# Proteome of Staphylococcus aureus wild type, stp phosphatase and pknB kinase deletion mutants after acid stress in DMEM

Staphylococcus aureus wild type and mutants lacking either the serine/threonine phosphatase Stp or its partner kinase PknB were kept in acidified cell-culture medium (DMEM, pH 5.5) for three days, then whole-cell proteins were measured. Stp and PknB are eukaryote-like signalling enzymes encoded next to each other. PknB adds phosphate to serine and threonine residues on target proteins, and Stp removes it. Loss of Stp has been linked to a longer lag phase, lower ATP, reduced translation and more antibiotic persisters after stress.

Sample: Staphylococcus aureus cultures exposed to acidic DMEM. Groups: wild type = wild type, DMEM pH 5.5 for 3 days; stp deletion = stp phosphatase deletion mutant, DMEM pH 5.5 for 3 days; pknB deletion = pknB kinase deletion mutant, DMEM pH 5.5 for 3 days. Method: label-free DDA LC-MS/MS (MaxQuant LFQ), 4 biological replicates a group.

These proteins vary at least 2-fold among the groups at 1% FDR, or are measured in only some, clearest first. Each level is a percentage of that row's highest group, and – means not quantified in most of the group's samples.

gene	description	wild type	stp deletion	pknB deletion
SAOUHSC_02855	LysM domain protein	33	100	20
SAOUHSC_00617	Uncharacterized protein	34	100	32
SAOUHSC_01187	Non-specific serine/threonine protein kinase	35	100	–
rpsG	Small ribosomal subunit protein uS7	68	38	100
clpB	Chaperone protein ClpB	100	43	69
rpsD	Small ribosomal subunit protein uS4	53	43	100
SAOUHSC_01895	LYZ2 domain-containing protein	60	100	43
rpsE	Small ribosomal subunit protein uS5	71	47	100
rpsK	Small ribosomal subunit protein uS11	65	35	100
lyrA	Lysostaphin resistance protein A	74	100	41
fnbA	Fibronectin-binding protein A	33	81	100
clpC	ATP-dependent Clp protease ATP-binding subunit ClpC	100	46	60
trxA	Thioredoxin	44	100	45
acpP	Acyl carrier protein	39	100	57
rpsU	Small ribosomal subunit protein bS21	81	38	100
hrcA	Heat-inducible transcription repressor HrcA	100	39	66
rocD	Ornithine aminotransferase	100	82	44
SAOUHSC_02139	Pyrazinamidase/nicotinamidase, putative	100	36	64
rplV	Large ribosomal subunit protein uL22	81	46	100
SAOUHSC_02942	Anaerobic ribonucleoside-triphosphate reductase, putative	100	35	59
SAOUHSC_00634	ABC transporter, substrate-binding protein, putative	100	49	74
rpsL	Small ribosomal subunit protein uS12	58	46	100
oatA	O-acetyltransferase OatA	60	100	50
SAOUHSC_01719	UPF0473 protein SAOUHSC_01719	51	100	49
azoR	FMN-dependent NADH:quinone oxidoreductase	78	47	100
ssaA2	Staphylococcal secretory antigen ssaA2	74	100	49
SAOUHSC_01860	Thioredoxin domain-containing protein	49	100	50
mcsA	Protein-arginine kinase activator protein	100	45	58
rpsR	Small ribosomal subunit protein bS18	64	46	100
rpsT	Small ribosomal subunit protein bS20	54	46	100
SAOUHSC_00197	Glutaryl-CoA dehydrogenase	78	100	43
xseB	Exodeoxyribonuclease 7 small subunit	49	100	56
rpsZ	Small ribosomal subunit protein uS14B	67	48	100
sspP	Staphopain A	47	–	100
rnpA	Ribonuclease P protein component	66	50	100
SAOUHSC_02145	Uncharacterized protein	50	100	100

The serine/threonine kinase SAOUHSC_01187 (PknB) was not detected in the pknB mutant and was highest in the stp mutant. Several small-subunit ribosomal proteins (uS4, uS5, uS7, uS11) peak in the pknB mutant and are lowest in the stp mutant, whereas the heat-shock regulon members ClpB, ClpC, HrcA and McsA are highest in wild type. Cell-wall proteins such as the LysM and LYZ2 domain proteins, OatA, LyrA and SsaA2 peak in the stp mutant; each mutant is a single engineered strain, so strain-specific secondary changes cannot be excluded.